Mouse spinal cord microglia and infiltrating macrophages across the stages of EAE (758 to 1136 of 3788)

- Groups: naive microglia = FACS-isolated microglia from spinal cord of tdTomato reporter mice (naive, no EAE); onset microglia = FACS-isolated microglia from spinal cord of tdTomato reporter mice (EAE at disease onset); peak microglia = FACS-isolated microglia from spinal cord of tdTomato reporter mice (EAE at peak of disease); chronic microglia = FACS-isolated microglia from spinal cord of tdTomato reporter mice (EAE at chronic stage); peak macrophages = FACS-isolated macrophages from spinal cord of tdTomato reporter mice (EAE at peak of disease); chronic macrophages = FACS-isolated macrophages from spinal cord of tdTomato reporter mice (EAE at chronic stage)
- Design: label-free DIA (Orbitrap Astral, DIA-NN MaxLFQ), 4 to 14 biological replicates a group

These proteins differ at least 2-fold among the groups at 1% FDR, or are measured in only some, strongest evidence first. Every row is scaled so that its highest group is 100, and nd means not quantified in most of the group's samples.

Gene	Accession	naive microglia	onset microglia	peak microglia	chronic microglia	peak macrophages	chronic macrophages
Dnmt1	P13864	51	58	85	33	97	100
Trim47	Q8C0E3	100	85	62	75	27	42
Slmap	Q3URD3	100	95	60	64	34	39
Fech	P22315	51	43	58	100	47	27
Slc25a13	Q9QXX4	34	33	37	38	63	100
Hmgb3	O54879	22	23	55	29	100	85
Elane	Q3UP87	nd	10	22	7	95	100
Mthfd1l	Q3V3R1	31	33	43	35	86	100
Pea15	Q62048	54	53	58	100	23	22
Lima1	Q9ERG0	98	100	50	55	36	30
Sccpdh	Q8R127	98	100	56	79	25	36
Inpp4a	Q9EPW0	45	38	46	47	76	100
Rgs14	P97492	21	nd	38	23	100	57
Aldh5a1	Q8BWF0	90	78	100	90	19	21
Gaa	P70699	69	69	95	100	43	37
Atp6v0a2	P15920	57	53	100	60	28	31
Gpx1	P11352	26	20	51	41	100	68
Crocc	Q8CJ40	97	100	34	39	28	40
Cbr4	Q91VT4	95	94	74	100	31	55
Gpr35	Q9ES90	nd	nd	32	24	100	84
Hsd17b8	P50171	85	84	65	100	32	42
Man2a1	P27046	28	31	62	43	100	66
Msn	P26041	39	42	43	37	67	100
Htatip2	Q9Z2G9	26	35	59	60	100	89
Ncam1	P13595	89	100	85	80	23	25
Slc7a11	Q9WTR6	nd	18	17	14	100	42
Ptpro	E9Q612	43	33	45	48	75	100
Sord	Q64442	100	95	57	87	38	35
Snap23	O09044	42	45	38	32	67	100
Cd274	Q9EP73	nd	nd	23	18	100	53
Cd22	P35329	23	23	26	100	32	39
Fes	P16879	42	44	43	38	97	100
Ifi30	Q9ESY9	9	12	23	16	100	54
Unc13d	B2RUP2	39	38	59	44	80	100
Cd72	P21855	22	24	100	61	20	62
Cfb	P04186	nd	16	46	11	100	38
Pram1	Q6BCL1	nd	nd	28	17	100	59
Ilf3	Q9Z1X4	76	100	47	61	33	42
Chn1	Q91V57	97	100	41	54	16	31
Hps4	Q99KG7	76	59	63	100	32	34
Capns1	O88456	14	16	29	26	100	37
Itih2	Q61703	86	100	16	13	8	70
Wdhd1	P59328	23	20	100	21	87	88
Cdkn2aip	Q8BI72	91	100	22	38	30	48
Mvd	Q99JF5	36	30	36	32	56	100
Mppe1	Q80XL7	25	nd	46	36	77	100
Rasal3	Q8C2K5	76	71	100	84	33	48
Ptafr	Q62035	28	26	22	49	100	94
Rab20	P35295	27	24	51	48	100	72
P4ha1	Q60715	52	48	100	65	71	27
Dab2	P98078	31	12	32	19	100	31
H2az1/H2az2	P0C0S6	82	100	53	80	68	29
Me2	Q99KE1	36	39	64	61	95	100
Txndc5	Q91W90	17	17	46	28	100	26
Acacb	E9Q4Z2	21	19	39	40	100	87
Mapk3	Q63844	95	100	58	88	39	50
Lrba	Q9ESE1	44	46	35	42	57	100
Pola2	P33611	31	32	91	37	100	89
Gsap	Q3TCV3	48	42	58	100	28	36
Atp1b3	P97370	31	30	63	46	100	80
Nr2c2	P49117	81	100	22	35	27	38
Snx17	Q8BVL3	100	85	57	53	34	42
Tm6sf1	P58749	100	95	35	28	31	45
Adi1	Q99JT9	52	64	80	100	27	31
Ikzf1	Q03267	100	99	44	43	26	32
Fscn1	Q61553	100	89	24	25	14	27
Epcam	Q99JW5	nd	nd	nd	nd	12	100
Bltp3b	A2RSJ4	34	31	41	41	100	95
Dok2	O70469	27	26	27	19	100	73
Serinc3	Q9QZI9	100	81	38	81	24	31
Nfia	Q02780	100	90	59	72	27	26
Ddx1	Q91VR5	98	100	53	67	40	44
Acad10	Q8K370	62	59	59	100	39	33
Apoe	P08226	17	17	25	100	35	30
Igtp	Q9DCE9	28	27	100	43	97	57
Triobp	Q99KW3	27	27	56	51	100	62
Cyp4f14	Q9EP75	27	35	44	56	90	100
Tlr7	P58681	81	79	100	94	40	33
Irak4	Q8R4K2	48	53	41	44	80	100
Casp7	P97864	22	19	84	38	100	39
Ercc6l	Q8BHK9	nd	nd	68	21	94	100
Abcd3	P55096	88	83	100	79	40	43
Abi3	Q8BYZ1	98	100	63	70	40	30
H1-4	P43274	59	100	34	47	36	28
Stard3	Q61542	100	78	67	53	31	33
Irf4	Q64287	23	nd	nd	23	72	100
Cdc42	P60766	50	51	36	41	66	100
Renbp	P82343	72	68	49	100	29	37
Ddhd1	Q80YA3	19	21	47	48	100	91
Srpk1	O70551	43	44	71	42	91	100
Colgalt1	Q8K297	34	32	67	58	70	100
Ctsd	P18242	49	45	52	100	21	18
Clec6a	Q9JKF4	nd	nd	15	nd	100	36
Ncapg2	Q6DFV1	29	28	93	31	100	80
Inpp5f	Q8CDA1	39	34	40	42	88	100
Tep1	P97499	34	33	73	53	88	100
Unc119	Q9Z2R6	26	22	53	37	100	62
Cdk2	P97377	31	31	85	40	100	88
N4bp1	Q6A037	32	29	47	33	100	64
Kcnk6	Q3TBV4	95	100	69	66	21	22
Map3k20	Q9ESL4	40	37	45	37	100	95
Igf2r	Q07113	22	21	44	44	100	61
Slfn2	Q9Z0I6	nd	30	68	29	100	90
Myo1c	Q9WTI7	42	41	36	39	68	100
Pfkfb4	Q6DTY7	42	42	42	31	100	84
Nampt	Q99KQ4	24	34	77	64	100	83
RO60	O08848	100	83	63	81	33	39
Col18a1	P39061	100	100	nd	15	7	67
Suclg2	Q9Z2I8	75	77	79	100	49	34
Lcp1	Q61233	26	23	45	49	100	63
Antxr2	Q6DFX2	nd	nd	29	22	100	98
Zzef1	Q5SSH7	41	40	60	53	100	92
Hip1r	Q9JKY5	nd	nd	30	25	56	100
Parn	Q8VDG3	91	100	53	70	32	44
Samhd1	Q60710	37	43	63	66	90	100
Hycc1	Q6P9N1	46	39	39	33	85	100
Parp1	P11103	86	100	41	57	24	52
Nt5c3a	Q9D020	25	23	41	27	100	70
Hmgb1	P63158	78	100	33	32	15	53
Tyk2	Q9R117	44	45	33	51	65	100
Pou2f2	Q00196	79	100	63	92	41	33
Dok3	Q9QZK7	34	38	42	24	100	66
Stat5b	P42232	51	54	38	38	75	100
Cep250	Q60952	100	96	38	48	29	36
Fabp4	P04117	21	31	21	22	43	100
Dis3	Q9CSH3	78	100	46	58	33	46
Mdh1	P14152	100	97	44	60	36	49
Mfge8	P21956	100	93	30	41	21	32
Fh	P97807	39	36	36	32	62	100
Arrdc1	Q99KN1	41	44	43	38	77	100
Tiam1	Q60610	28	33	36	26	100	98
Grn	P28798	100	76	70	74	24	25
Abcc4	E9Q236	23	27	42	30	100	81
Cldn1	O88551	nd	nd	nd	nd	10	100
Sqor	Q9R112	100	93	47	53	33	35
Fam177a1	Q8BR63	28	37	42	32	100	63
Nfkb1	P25799	37	37	53	64	99	100
Sart3	Q9JLI8	83	100	50	75	36	44
Bag1	Q60739	68	70	82	100	53	31
Adrb2	P18762	80	100	30	23	10	nd
Prkd2	Q8BZ03	32	39	43	38	82	100
Prdx6	O08709	14	14	23	21	100	34
Eml3	Q8VC03	47	44	31	42	44	100
Slc4a4	O88343	77	76	96	100	30	23
Pi4k2b	Q8CBQ5	nd	nd	26	20	100	55
Arsa	P50428	100	68	42	62	21	30
Nudt16l1	Q8VHN8	77	100	43	54	36	30
Stxbp2	Q64324	39	40	53	53	76	100
Pdk2	Q9JK42	100	98	46	79	22	nd
Ppm1h	Q3UYC0	67	61	93	100	40	36
Add3	Q9QYB5	58	55	31	29	73	100
Akr1e2	Q9DCT1	83	92	70	100	35	42
Dtx3l	Q3UIR3	30	32	58	35	100	75
Bpnt1	Q9Z0S1	92	100	57	71	37	54
Txndc16	Q7TN22	33	25	56	35	100	79
Tmod3	Q9JHJ0	30	26	44	38	100	68
Psmb6	Q60692	78	100	49	25	27	64
Tp53rkb	Q99PW4	88	100	33	57	27	39
Jmjd1c	Q69ZK6	94	100	30	36	32	33
Reep4	Q8K072	30	32	63	46	100	76
Pogz	Q8BZH4	91	100	36	48	32	45
Akr1b1	P45376	65	63	64	100	39	33
Eeig2	Q8BQS4	100	87	24	25	23	26
Sirt2	Q8VDQ8	54	52	61	100	51	28
Anp32a	O35381	83	100	31	48	24	45
Ergic1	Q9DC16	100	92	60	65	33	49
Cct2	P80314	47	48	46	35	69	100
Zmym4	A2A791	88	100	45	47	34	36
Hp1bp3	Q3TEA8	82	100	35	56	34	29
Sik3	Q6P4S6	39	32	49	39	100	90
Dipk1a	Q9D6I7	40	40	39	30	100	95
Vdac2	Q60930	94	100	75	87	32	57
Aff4	Q9ESC8	92	100	43	55	35	35
Cpne1	Q8C166	47	48	39	42	65	100
Phf2	Q9WTU0	96	100	27	41	26	46
Tubb3	Q9ERD7	100	98	59	45	19	48
Cyp2s1	Q9DBX6	nd	nd	nd	nd	12	100
Chil3	O35744	6	9	27	8	100	29
Znf326	O88291	87	100	41	42	26	40
Ehhadh	Q9DBM2	61	61	100	73	28	36
Npepl1	Q6NSR8	97	100	57	81	33	74
Mtmr14	Q8VEL2	37	32	40	51	58	100
Pip4k2a	O70172	100	93	43	57	27	57
Entpd1	P55772	100	96	51	69	32	48
Dpp7	Q9ET22	95	45	43	100	29	34
Arpc4	P59999	40	41	43	47	60	100
Synj1	Q8CHC4	42	39	46	43	79	100
Cyfip1	Q7TMB8	99	100	65	75	43	54
Gpat3	Q8C0N2	nd	nd	21	18	100	32
Maob	Q8BW75	65	82	90	100	20	19
Senp7	Q8BUH8	86	100	31	43	33	43
Aldh1l1	Q8R0Y6	59	51	93	100	32	35
Tlr2	Q9QUN7	29	29	73	85	100	74
Ist1	Q9CX00	19	19	49	42	100	36
Elmod2	Q8BGF6	67	72	80	100	42	38
Cd38	P56528	23	19	32	25	100	42
Nagpa	Q8BJ48	76	81	100	83	36	43
Cnnm4	Q69ZF7	28	29	66	33	100	77
Dapk3	O54784	35	35	46	33	100	75
Hcls1	P49710	55	53	45	28	53	100
Dbnl	Q62418	41	40	55	41	95	100
Gstm5	P48774	90	83	63	100	38	35
Prdx3	P20108	66	63	79	100	45	32
Gch1	Q05915	nd	nd	18	nd	100	25
Rcc1	Q8VE37	83	100	40	52	29	45
Lactb2	Q99KR3	98	100	69	86	45	39
Shc1	P98083	33	30	45	43	100	78
Map3k5	O35099	43	37	57	42	100	98
Nos2	P29477	nd	6	9	nd	100	14
Dennd1b	Q3U1T9	48	39	36	38	56	100
Ncapd3	Q6ZQK0	33	29	95	34	100	87
Gart	Q64737	49	47	50	38	67	100
Add1	Q9QYC0	69	59	37	32	81	100
Calhm6	Q8C9E8	nd	nd	52	25	100	67
Oard1	Q8R5F3	100	99	66	91	41	36
Uchl1	Q9R0P9	43	33	61	100	42	25
Rbp4	Q00724	100	34	13	nd	9	nd
Ttc28	Q80XJ3	100	89	76	89	32	nd
Kars1	Q99MN1	44	42	77	60	88	100
Nr3c1	P06537	82	100	29	43	28	40
Ctbp2	P56546	91	100	51	65	39	39
Ldha	P06151	41	41	69	77	97	100
Mycbp2	Q7TPH6	56	53	48	47	68	100
Fggy	A2AJL3	75	61	56	100	30	40
Dip2b	Q3UH60	100	90	65	73	39	52
Psmg3	Q9CZH3	25	24	71	63	100	62
Dcxr	Q91X52	87	100	48	84	33	34
Parp9	Q8CAS9	34	32	100	64	99	75
Kctd12	Q6WVG3	100	89	54	52	24	43
Phpt1	Q9DAK9	99	95	71	100	42	37
Fus	P56959	81	100	54	74	47	35
Glul	P15105	86	66	69	100	64	30
Nostrin	Q6WKZ7	nd	69	27	23	94	100
Dguok	Q9QX60	100	79	44	77	30	43
Aldh3a2	P47740	100	89	55	70	35	53
Map3k6	Q9WTR2	nd	nd	20	nd	100	83
Tpst1	O70281	28	nd	100	38	66	43
Coro1a	O89053	46	47	37	36	47	100
Vsir	Q9D659	94	100	48	67	28	33
Cct5	P80316	48	52	56	42	73	100
Fth1	P09528	16	16	64	43	100	43
Slc66a3	Q8C6U2	nd	nd	34	20	100	70
Sbf2	E9PXF8	100	81	46	69	34	39
Eno2	P17183	63	51	100	87	39	32
Rdh14	Q9ERI6	97	100	57	83	36	50
Numbl	O08919	100	92	62	50	29	nd
Echs1	Q8BH95	68	69	57	100	36	42
Pgk1	P09411	25	27	46	55	100	52
Chuk	Q60680	40	40	59	51	97	100
Parp10	Q8CIE4	36	38	61	46	100	76
Dvl2	Q60838	42	32	45	49	100	91
Plpp1	Q61469	87	95	63	100	21	30
Get1	Q8K0D7	77	57	90	100	39	35
Hfe	P70387	86	100	55	63	19	38
Efr3a	Q8BG67	52	48	43	45	85	100
Zc3h4	Q6ZPZ3	86	100	21	29	36	67
Fam241a	Q9CZL2	nd	10	45	33	100	50
Cd300lf	Q6SJQ7	nd	nd	38	22	100	55
Slc25a45	Q8CFJ7	96	100	65	79	35	50
Dusp22	Q99N11	nd	nd	49	25	100	81
Hnrnpul2	Q00PI9	85	100	36	51	34	53
Mcl1	P97287	39	46	62	40	100	93
Lgi1	Q9JIA1	100	83	62	53	22	21
Vps35l	Q8BWQ6	99	88	78	100	47	57
Nfasc	Q810U3	100	96	90	75	26	nd
Aarsd1	Q3THG9	37	35	100	58	84	84
Fhod1	Q6P9Q4	49	46	52	44	87	100
Chaf1a	Q9QWF0	nd	nd	100	21	54	68
Arpc2	Q9CVB6	42	39	49	45	55	100
Gna12	P27600	100	84	62	85	30	45
Stk24	Q99KH8	48	45	49	41	100	98
Gbp6	A0A0G2JDV3	24	27	100	89	75	43
Pyhin1	Q8BV49	32	49	61	62	94	100
Fas	P25446	nd	nd	36	27	100	66
Fabp3	P11404	33	22	29	100	nd	26
Man2c1	Q91W89	100	90	68	95	43	61
Trafd1	Q3UDK1	29	28	66	32	100	52
Tst	P52196	52	61	86	100	22	21
Csf3r	P40223	91	84	81	100	33	39
Ampd2	Q9DBT5	42	42	56	56	72	100
Q80X32	Q80X32	88	100	24	37	46	33
Arid3a	Q62431	64	79	43	33	100	79
Pign	Q9R1S3	51	50	100	93	35	39
Ascc2	Q91WR3	42	32	84	51	100	82
Shprh	Q7TPQ3	85	100	52	73	39	46
Dsp	E9Q557	22	100	11	6	7	22
Padi4	Q9Z183	24	nd	36	14	71	100
Atp2a3	Q64518	44	44	38	37	77	100
Slc25a25	A2ASZ8	100	78	69	73	34	33
Heatr5a	Q5PRF0	77	85	87	100	44	51
Cebpz	P53569	69	79	100	77	46	39
Slfn9	B1ARD6	26	26	100	38	80	44
Ndufa12	Q7TMF3	59	57	86	100	54	33
Rnf2	Q9CQJ4	83	100	64	63	41	36
Chd9	Q8BYH8	71	100	34	39	28	30
Serpinb8	O08800	69	28	27	16	83	100
Itga9	B8JK39	100	80	14	21	11	nd
Cd200r1	Q9ES57	35	nd	33	25	79	100
Gimap1	P70224	100	86	43	50	21	28
Atg3	Q9CPX6	51	42	66	48	79	100
Snrpd2	P62317	80	100	48	55	26	49
Csgalnact2	Q8C1F4	33	33	43	34	100	69
Lrsam1	Q80ZI6	82	76	75	100	42	40
Tprkb	Q8QZZ7	70	79	46	100	43	22
Esyt2	Q3TZZ7	38	39	36	35	76	100
Pgam1	Q9DBJ1	19	20	36	53	100	40
Coro1b	Q9WUM3	58	52	41	54	56	100
Ralbp1	Q62172	53	37	62	53	92	100
Hspa14	Q99M31	48	46	69	47	90	100
Rab3d	P35276	45	35	47	40	100	87
Qdpr	Q8BVI4	100	98	63	88	40	52
Mri1	Q9CQT1	58	62	41	48	70	100
Srrm2	Q8BTI8	82	100	22	28	35	65
Mmp14	P53690	nd	21	44	26	100	32
Rell1	Q8K2J7	32	25	30	27	66	100
Arg2	O08691	nd	nd	18	9	100	36
Cmtm6	Q9CZ69	100	98	58	65	31	51
Trmt2a	Q8BNV1	87	100	60	69	37	40
Birc6	O88738	45	45	80	48	100	91
Rtn1	Q8K0T0	100	80	52	32	24	53
Icam2	P35330	nd	27	24	18	100	89
Carmil1	Q6EDY6	25	nd	37	28	100	43
Bzw2	Q91VK1	49	42	77	44	100	98
Acsl1	P41216	45	46	46	44	90	100
Mta1	Q8K4B0	77	100	52	54	39	35
Oplah	Q8K010	96	100	62	96	43	35
Adprs	Q8CG72	100	99	46	71	36	52
Morc2a	Q69ZX6	79	100	49	57	34	41
H2ac20/Hist2h2aa1	Q64523	46	100	10	11	7	16
Actg1	P63260	45	43	30	40	100	99
Eepd1	Q3TGW2	29	26	41	34	100	90
Ttc7a	Q8BGB2	43	46	41	39	84	100
Hps6	Q8BLY7	42	39	68	63	75	100
Glyr1	Q922P9	83	100	40	52	37	42
Alpk1	Q9CXB8	nd	nd	37	27	100	72
Ndufa10	Q99LC3	75	62	81	100	43	38
Cd101	A8E0Y8	nd	nd	33	21	100	90
Stmn1	P54227	21	23	100	27	65	62
Snx14	Q8BHY8	92	78	88	100	46	43
Idi1	P58044	nd	30	32	27	100	52
Slc2a5	Q9WV38	100	85	34	26	nd	nd
Ube2j1	Q9JJZ4	68	65	81	100	59	38
Ogg1	O08760	100	86	33	36	22	nd
Dennd4b	Q3U1Y4	40	36	46	39	70	100
Gbp7	Q91Z40	25	33	100	54	58	50
Ciao2a	Q9DCL2	25	36	81	46	100	49
Ntpcr	Q9CQA9	nd	nd	18	18	100	36
Reps1	O54916	37	31	49	30	100	87
Rab8a	P55258	44	44	46	46	72	100
Hp	Q61646	64	100	42	14	41	55
Kif4	P33174	24	22	100	22	54	41
Abcc1	O35379	45	39	43	42	95	100
Golga7	Q91W53	46	41	56	48	86	100
Snx29	Q9D3S3	95	82	60	100	35	45
Rnf170	Q8CBG9	100	80	54	80	36	41
Tuba3a	P05214	100	89	39	28	15	37
Otud7b	B2RUR8	100	79	59	78	24	nd
Tmem165	P52875	32	37	72	46	100	78
Ddi2	A2ADY9	45	41	46	44	73	100
Fry	E9Q8I9	44	38	45	32	100	80
Ubtf	P25976	76	100	29	45	27	43
Dhx9	O70133	88	100	50	56	35	51
Txnip	Q8BG60	36	36	31	27	100	57
Cbx1	P83917	71	100	49	48	24	34
Nipsnap2	O55126	68	65	71	100	47	33
Tbc1d9	Q3UYK3	42	34	74	53	100	90
Oas3	Q8VI93	nd	nd	46	25	100	51
Kdm5a	Q3UXZ9	80	100	41	49	35	38
Map2k3	O09110	49	57	50	45	72	100
Amacr	O09174	66	57	100	87	26	38
S100b	P50114	64	52	100	76	21	29
Retreg3	Q9CQV4	43	39	65	44	90	100
Acot13	Q9CQR4	75	76	55	100	40	27
Nasp	Q99MD9	29	34	100	37	71	67
St3gal5	O88829	100	94	42	34	17	nd
Nemp2	Q8CB65	100	89	27	44	21	30
Rab19	P35294	nd	nd	32	24	71	100
Anxa11	P97384	29	33	52	47	100	61
Pdia3	P27773	48	51	100	83	68	36